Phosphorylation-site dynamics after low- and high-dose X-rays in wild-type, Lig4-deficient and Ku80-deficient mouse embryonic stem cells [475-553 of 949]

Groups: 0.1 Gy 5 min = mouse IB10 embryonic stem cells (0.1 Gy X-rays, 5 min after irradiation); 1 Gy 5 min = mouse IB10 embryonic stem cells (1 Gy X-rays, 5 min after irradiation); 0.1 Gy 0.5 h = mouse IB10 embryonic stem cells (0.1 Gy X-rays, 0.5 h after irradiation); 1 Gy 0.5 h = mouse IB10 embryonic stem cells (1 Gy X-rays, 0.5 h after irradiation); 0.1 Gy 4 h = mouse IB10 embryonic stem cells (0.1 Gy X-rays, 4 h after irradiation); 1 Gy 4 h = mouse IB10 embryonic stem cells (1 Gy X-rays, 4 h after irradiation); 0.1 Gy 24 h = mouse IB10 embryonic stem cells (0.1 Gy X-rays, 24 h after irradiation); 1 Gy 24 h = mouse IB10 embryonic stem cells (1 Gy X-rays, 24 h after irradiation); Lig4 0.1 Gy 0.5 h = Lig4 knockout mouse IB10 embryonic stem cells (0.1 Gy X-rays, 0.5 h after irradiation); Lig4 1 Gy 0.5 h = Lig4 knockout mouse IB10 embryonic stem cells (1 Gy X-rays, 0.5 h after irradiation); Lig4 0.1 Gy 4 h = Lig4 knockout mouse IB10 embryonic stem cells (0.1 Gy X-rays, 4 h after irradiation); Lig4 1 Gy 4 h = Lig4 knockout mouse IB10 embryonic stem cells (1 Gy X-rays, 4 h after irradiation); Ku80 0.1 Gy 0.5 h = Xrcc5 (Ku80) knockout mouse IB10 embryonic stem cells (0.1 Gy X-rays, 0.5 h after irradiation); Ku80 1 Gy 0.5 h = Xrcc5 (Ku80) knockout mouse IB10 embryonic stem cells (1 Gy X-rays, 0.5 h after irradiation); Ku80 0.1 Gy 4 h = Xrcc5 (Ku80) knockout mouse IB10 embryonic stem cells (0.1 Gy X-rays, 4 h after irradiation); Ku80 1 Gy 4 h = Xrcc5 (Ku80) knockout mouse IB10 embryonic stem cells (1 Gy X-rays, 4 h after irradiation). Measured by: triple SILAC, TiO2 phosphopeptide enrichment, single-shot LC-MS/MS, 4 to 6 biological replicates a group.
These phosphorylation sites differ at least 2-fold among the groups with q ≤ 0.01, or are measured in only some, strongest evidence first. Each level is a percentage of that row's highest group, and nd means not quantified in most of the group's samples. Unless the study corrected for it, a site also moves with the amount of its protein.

| Gene name | Site | Accession | Name | 0.1 Gy 5 min | 1 Gy 5 min | 0.1 Gy 0.5 h | 1 Gy 0.5 h | 0.1 Gy 4 h | 1 Gy 4 h | 0.1 Gy 24 h | 1 Gy 24 h | Lig4 0.1 Gy 0.5 h | Lig4 1 Gy 0.5 h | Lig4 0.1 Gy 4 h | Lig4 1 Gy 4 h | Ku80 0.1 Gy 0.5 h | Ku80 1 Gy 0.5 h | Ku80 0.1 Gy 4 h | Ku80 1 Gy 4 h |
| --- | --- | --- | --- | --- | --- | --- | --- | --- | --- | --- | --- | --- | --- | --- | --- | --- | --- | --- | --- |
| Atf7 | T51 | UID130291 | Cyclic AMP-dependent transcription factor ATF-7 | 49 | 48 | 30 | 28 | 39 | 56 | 100 | 66 | nd | nd | 43 | 37 | 28 | 25 | nd | nd |
| Spice1 | S766 | UID123305 | Spindle and centriole-associated protein 1 | 79 | 100 | 59 | 65 | 62 | 44 | 78 | 62 | 66 | 65 | 45 | 41 | 54 | 79 | 53 | 33 |
| Tbc1d1 | T590 | UID138586 | TBC1 domain family member 1 | nd | nd | nd | nd | 66 | 42 | 39 | 34 | 81 | 66 | 40 | 44 | 75 | 74 | 69 | 100 |
| Epb41l3 | S451 | UID98319 | Band 4.1-like protein 3 | 66 | 83 | nd | nd | nd | nd | 100 | 80 | 48 | 41 | nd | nd | 63 | 58 | 35 | 39 |
| Nup98 | S680 | UID4494 | Nuclear pore complex protein Nup98-Nup96 | nd | nd | 87 | 83 | 100 | 74 | 49 | 54 | 68 | 74 | 60 | 34 | 70 | 72 | 65 | 49 |
| Ahnak | S5525 | UID80622 |  | 36 | 34 | 41 | 44 | 41 | 31 | 45 | 47 | 68 | 71 | 69 | 80 | 88 | 98 | 80 | 100 |
| Fxr2 | S416 | UID101586 | Fragile X mental retardation syndrome-related protein 2 | 76 | 100 | 78 | 60 | 36 | 65 | 97 | 69 | 49 | 44 | nd | nd | 41 | 43 | nd | nd |
| Mcm4 | T7 | UID136226 | DNA replication licensing factor MCM4 | 47 | 50 | 55 | 52 | 70 | 80 | 46 | 64 | nd | nd | nd | nd | nd | nd | 87 | 100 |
| Nup153 | S258 | UID24735 |  | nd | nd | 75 | 80 | 100 | 91 | nd | nd | nd | nd | nd | nd | nd | nd | 35 | 44 |
| Gigyf1 | S28 | UID103032 | PERQ amino acid-rich with GYF domain-containing protein 1 | 34 | 33 | 36 | 39 | 63 | 64 | 26 | 32 | nd | nd | nd | nd | nd | nd | 84 | 100 |
| Anapc1 | S355 | UID81197 | Anaphase-promoting complex subunit 1 | 80 | 74 | 83 | 61 | 78 | 74 | 85 | 83 | 96 | 100 | 79 | 37 | 92 | 97 | 68 | 37 |
| Map1b | S1373 | UID107961 | Microtubule-associated protein 1B | 76 | 100 | 67 | 60 | 58 | 53 | 61 | 46 | nd | nd | nd | nd | nd | nd | nd | nd |
| Gja1 | T326 | UID134883 | Gap junction alpha-1 protein | 73 | 100 | nd | nd | 54 | 61 | 85 | 68 | 84 | nd | 43 | 39 | 50 | 45 | 42 | 36 |
| Copa | S402 | UID19133 | Coatomer subunit alpha | 84 | 100 | nd | nd | 28 | 44 | nd | nd | nd | nd | nd | nd | nd | nd | nd | nd |
| Topbp1 | S518 | UID50167 | DNA topoisomerase 2-binding protein 1 | nd | nd | nd | nd | nd | nd | nd | nd | 58 | 35 | 56 | 100 | 51 | 46 | 55 | 71 |
| Nop56 | S521 | UID111106 | Nucleolar protein 56 | 63 | 62 | 58 | 57 | 76 | 61 | 63 | 73 | 100 | 92 | 63 | 32 | 80 | 78 | 62 | 44 |
| Tmem63b | S115 | UID161980 | CSC1-like protein 2 | 46 | 33 | 45 | 40 | 71 | 62 | 100 | 82 | 35 | 38 | 46 | 53 | 42 | 37 | nd | nd |
| Nasp | S755 | UID13352 | Nuclear autoantigenic sperm protein | nd | nd | nd | nd | nd | nd | 19 | 21 | 27 | 100 | nd | nd | 26 | 72 | 27 | 36 |
| Snx7 | S11 | UID99973 |  | 100 | 33 | 19 | 39 | 68 | 46 | 95 | 69 | 74 | 37 | nd | nd | nd | nd | nd | nd |
| Dbnl | S274 | UID21202 | Drebrin-like protein | 70 | 31 | 79 | 88 | 100 | 51 | 58 | 72 | nd | nd | nd | nd | nd | nd | nd | nd |
| Peak1 | S282 | UID44618 | Pseudopodium-enriched atypical kinase 1 | 57 | 64 | 43 | 56 | 43 | 45 | 68 | 63 | 67 | 71 | nd | nd | nd | nd | 100 | 99 |
| Mki67 | S162 | UID23457 |  | nd | nd | 60 | 39 | nd | nd | 64 | 100 | nd | nd | nd | nd | nd | nd | nd | nd |
| Cdk17 | S180 | UID17607 | Cyclin-dependent kinase 17 | nd | nd | nd | nd | nd | nd | 32 | 26 | 31 | 29 | 22 | 28 | 100 | 86 | 32 | 35 |
| Bcl2l13 | S387 | UID15069 | Bcl-2-like protein 13 | 57 | 41 | 78 | 60 | 60 | 63 | 69 | 70 | 86 | 87 | 84 | 82 | 91 | 87 | 98 | 100 |
| Stmn1 | S63 | UID42916 | Stathmin | 53 | 54 | 100 | 77 | 87 | 58 | 83 | 76 | 80 | 79 | 85 | 29 | 89 | 83 | 66 | 42 |
| Sfr1 | S141 | UID51537 | Swi5-dependent recombination DNA repair protein 1 homolog | 50 | 39 | nd | nd | 52 | 67 | 82 | 67 | 43 | 100 | 53 | 82 | nd | nd | 61 | 95 |
| Dtl | S694 | UID93400 | Denticleless protein homolog | 46 | 50 | 59 | 57 | 74 | 100 | 76 | 88 | nd | nd | nd | nd | nd | nd | nd | nd |
| Abcc5 | S43 | UID8923 | Multidrug resistance-associated protein 5 | 74 | 44 | 100 | 76 | nd | nd | 75 | 71 | 60 | 59 | nd | nd | 75 | 58 | 23 | 25 |
| Nktr | S468 | UID110986 | NK-tumor recognition protein | nd | nd | nd | nd | 34 | 100 | 65 | 64 | nd | nd | 30 | 25 | nd | nd | nd | nd |
| Cenpc | S158 | UID88511 | Centromere protein C | nd | nd | nd | nd | nd | nd | 49 | 60 | 65 | 75 | 82 | 100 | 69 | 46 | 84 | 84 |
| Rtn4 | S186 | UID125489 | Reticulon-4 | nd | nd | nd | nd | nd | nd | 89 | 95 | 100 | 90 | 75 | 24 | 94 | 81 | 78 | 66 |
| Ahctf1 | S1928 | UID80493 | Protein ELYS | 75 | 86 | 68 | 62 | 50 | 49 | 100 | 74 | 59 | 59 | 54 | 42 | 61 | 61 | 55 | 50 |
| Znf830 | S187 | UID53500 | Zinc finger protein 830 | 33 | 28 | 79 | 81 | 79 | 83 | 100 | 91 | 85 | 92 | nd | nd | 79 | 95 | 87 | 90 |
| Ndrg2 | S350 | UID110423 | Protein NDRG2 | 69 | 44 | 67 | 70 | 75 | 43 | 75 | 69 | 86 | 84 | 86 | 100 | 80 | 70 | 97 | 93 |
| Mapk14 | S2 | UID37637 | Mitogen-activated protein kinase 14 | nd | nd | nd | nd | nd | nd | nd | nd | 30 | 50 | 40 | 100 | 35 | 54 | 49 | 92 |
| Hbs1l | S63 | UID33674 | HBS1-like protein | nd | nd | nd | nd | nd | nd | nd | nd | 70 | 78 | 61 | 44 | 92 | 94 | 100 | 77 |
| Fam122a | S140 | UID100277 | Protein FAM122A | 59 | 62 | 64 | 72 | 79 | 75 | 48 | 73 | 91 | 100 | 86 | 97 | 76 | 75 | 78 | 84 |
| Mapk6 | S683 | UID108364 | Mitogen-activated protein kinase 6 | 66 | 44 | 42 | 53 | 54 | 40 | nd | nd | nd | nd | nd | nd | 32 | 64 | 100 | 85 |
| Rsl1d1 | T407 | UID139358 | Ribosomal L1 domain-containing protein 1 | 57 | 57 | 60 | 53 | 80 | 49 | 47 | 62 | 100 | 71 | 68 | 29 | 64 | 69 | 66 | 51 |
| Ahnak | S4890 | UID9900 |  | 41 | 31 | 33 | 28 | 55 | 46 | 72 | 66 | 96 | 80 | 70 | 91 | nd | nd | 100 | 82 |
| Usp28 | S729 | UID75924 | Ubiquitin carboxyl-terminal hydrolase 28 | 100 | 90 | nd | nd | nd | nd | 72 | 72 | 87 | 72 | 85 | 49 | 76 | 59 | 76 | 51 |
| Ect2 | S376 | UID97572 | Protein ECT2 | 54 | 56 | 55 | 43 | 80 | 67 | 65 | 74 | nd | nd | 81 | 89 | 78 | 66 | 83 | 100 |
| Nfatc2ip | S191 | UID40025 | NFATC2-interacting protein | 43 | 48 | nd | nd | 75 | 63 | 55 | 72 | 67 | 62 | 75 | 84 | 77 | 61 | 78 | 100 |
| Lsm14b | S115 | UID107725 | Protein LSM14 homolog B | nd | nd | nd | nd | nd | nd | 57 | 52 | 100 | 81 | 82 | 28 | 66 | 72 | 59 | 53 |
| Ncor2 | S2386 | UID23959 | Nuclear receptor corepressor 2 | 63 | 49 | 74 | 67 | 88 | 77 | 70 | 80 | nd | nd | nd | nd | 89 | 100 | 96 | 95 |
| Sipa1l1 | S1528 | UID52392 | Signal-induced proliferation-associated 1-like protein 1 | 33 | 32 | 100 | 54 | 23 | 25 | 33 | 27 | 28 | 28 | 27 | 28 | 28 | 26 | 29 | 31 |
| Eif4ebp1 | T69 | UID133737 | Eukaryotic translation initiation factor 4E-binding protein 1 | 77 | 83 | 59 | 57 | 50 | 62 | 100 | 71 | 65 | 57 | 58 | 49 | 62 | 61 | 56 | 53 |
| Ticrr | S1027 | UID51628 | Treslin | 85 | 100 | 67 | 74 | 58 | 93 | 89 | 87 | 47 | 67 | nd | nd | 46 | 74 | 46 | 45 |
| Plec | S4245 | UID45361 | Plectin | 50 | 33 | 31 | 33 | 40 | 35 | 47 | 54 | nd | nd | nd | nd | 100 | 84 | 65 | 73 |
| Kif20a | S547 | UID106734 | Kinesin-like protein KIF20A | 41 | 41 | 46 | 46 | 46 | 63 | 48 | 59 | nd | nd | nd | nd | nd | nd | 40 | 100 |
| Nup98 | S673 | UID75207 | Nuclear pore complex protein Nup98-Nup96 | 73 | 78 | 91 | 87 | 87 | 90 | 95 | 100 | 71 | 67 | 64 | 46 | 62 | 67 | 59 | 54 |
| Dtl | T701 | UID132643 | Denticleless protein homolog | 46 | 49 | 60 | 57 | 74 | 100 | 77 | 84 | nd | nd | nd | nd | nd | nd | nd | nd |
| Map4 | S901 | UID1864 | Microtubule-associated protein | 52 | 52 | 43 | 47 | 48 | 41 | 40 | 47 | 56 | 50 | nd | nd | nd | nd | 96 | 100 |
| Prrc2c | S2636 | UID71948 | Protein PRRC2C | 59 | 57 | 66 | 64 | 73 | 63 | 38 | 56 | 100 | 80 | 81 | 37 | 83 | 80 | 100 | 91 |
| Nav1 | S756 | UID180824 | Neuron navigator 1 | nd | nd | nd | nd | 41 | 63 | 100 | 75 | 46 | 45 | 61 | 38 | 50 | 42 | 39 | 36 |
| Macf1 | S6924 | UID23572 | Microtubule-actin cross-linking factor 1 | 76 | 73 | 99 | 98 | 100 | 58 | 87 | 96 | 77 | 83 | 79 | 42 | 79 | 77 | 74 | 46 |
| Msh6 | S227 | UID38825 | DNA mismatch repair protein Msh6 | 56 | 45 | 65 | 67 | 70 | 64 | 42 | 49 | 68 | 79 | nd | nd | 75 | 78 | 99 | 100 |
| Gigyf1 | S24 | UID103031 | PERQ amino acid-rich with GYF domain-containing protein 1 | 34 | 33 | 37 | 37 | 68 | 67 | 26 | 31 | nd | nd | nd | nd | nd | nd | 80 | 100 |
| Ndrg2 | S328 | UID110416 | Protein NDRG2 | 51 | 34 | 57 | 70 | 72 | 36 | 42 | 52 | 98 | 100 | nd | nd | 95 | 71 | nd | nd |
| Cmtr1 | T29 | UID131807 | Cap-specific mRNA (nucleoside-2'-O-)-methyltransferase 1 | nd | nd | 44 | 62 | 69 | 70 | 100 | 89 | 65 | 84 | 57 | 100 | 61 | 65 | 69 | 75 |
| Map1b | S1403 | UID178776 | Microtubule-associated protein 1B | 100 | 100 | 96 | 98 | 98 | 75 | 77 | 70 | 87 | 78 | 72 | 58 | 93 | 79 | 68 | 50 |
| Plekhm1 | S466 | UID45522 | Pleckstrin homology domain-containing family M member 1 | 68 | 68 | 63 | 58 | 59 | 64 | 100 | 86 | 50 | 53 | 47 | 47 | 71 | 66 | 63 | 62 |
| Thrap3 | S211 | UID47753 | Thyroid hormone receptor-associated protein 3 | 42 | 46 | 46 | 59 | 33 | 40 | 49 | 51 | 29 | 75 | nd | nd | 47 | 100 | nd | nd |
| Smg1 | S3567 | UID122160 | Serine/threonine-protein kinase SMG1 | 81 | 100 | 74 | 86 | 62 | 55 | 83 | 75 | 83 | 86 | 59 | 58 | 65 | 67 | 60 | 49 |
| Clk1 | S327 | UID89531 | Dual specificity protein kinase CLK1 | nd | nd | nd | nd | nd | nd | 76 | 85 | 93 | 79 | 77 | 47 | 100 | 100 | 57 | 39 |
| Nsd1 | S2365 | UID96619 | Histone-lysine N-methyltransferase | 76 | 94 | 77 | 67 | 71 | 95 | 90 | 100 | 84 | 65 | nd | nd | 52 | 51 | 31 | 51 |
| Iws1 | S667 | UID75480 | Protein IWS1 homolog | 43 | 61 | 31 | 34 | 39 | 41 | 100 | 57 | 50 | 48 | nd | nd | 40 | 26 | 48 | 71 |
| Ncoa5 | S377 | UID14378 | Nuclear receptor coactivator 5 | 77 | 72 | 100 | 90 | nd | nd | 94 | 97 | 77 | 80 | 74 | 68 | 79 | 72 | 33 | 26 |
| Gm21818 | S105 | UID32532 |  | 98 | 100 | 80 | 91 | 90 | 88 | 40 | 64 | nd | nd | nd | nd | nd | nd | nd | nd |
| Haus6 | S500 | UID33651 |  | 48 | 52 | 47 | 43 | 51 | 55 | 54 | 50 | nd | nd | nd | nd | 100 | 54 | nd | nd |
| Kat6b | S359 | UID106358 | Histone acetyltransferase KAT6B | 35 | 42 | 26 | 28 | 28 | 30 | 100 | 44 | 27 | 24 | nd | nd | 22 | 23 | nd | nd |
| Rhbdf2 | S136 | UID121528 | Inactive rhomboid protein 2 | nd | nd | nd | nd | nd | nd | 25 | 38 | nd | nd | nd | nd | 45 | 52 | 57 | 100 |
| S1pr2 | S332 | UID113609 | Sphingosine 1-phosphate receptor 2 | 43 | 35 | 40 | 50 | 30 | 36 | 28 | 44 | 53 | 46 | 53 | 59 | 52 | 55 | 66 | 100 |
| Ranbp2 | S792 | UID126547 | E3 SUMO-protein ligase RanBP2 | 83 | 92 | nd | nd | 56 | 100 | 93 | 87 | 46 | 52 | nd | nd | 51 | 50 | 45 | 50 |
| Fzr1 | S40 | UID101627 | Fizzy-related protein homolog | 48 | 43 | 72 | 78 | 98 | 100 | 43 | 61 | nd | nd | nd | nd | 72 | 72 | nd | nd |
| Loh12cr1 | S75 | UID15571 | Loss of heterozygosity 12 chromosomal region 1 protein homolog | nd | nd | 100 | 80 | 65 | 58 | 50 | 43 | 49 | 55 | 35 | 26 | 34 | 42 | nd | nd |
| Epb41l3 | S486 | UID98306 | Band 4.1-like protein 3 | 68 | 68 | 76 | 74 | 71 | 64 | 93 | 92 | 69 | 74 | 100 | 37 | 71 | 83 | 66 | 35 |
| Ibtk | S994 | UID105420 | Inhibitor of Bruton tyrosine kinase | 87 | 100 | 85 | 78 | 66 | 72 | nd | nd | nd | nd | nd | nd | 48 | 69 | 53 | 55 |
| Mtor | S2481 | UID109705 | Serine/threonine-protein kinase mTOR | nd | nd | nd | nd | nd | nd | 44 | 44 | 51 | 57 | 62 | 83 | 58 | 66 | 79 | 100 |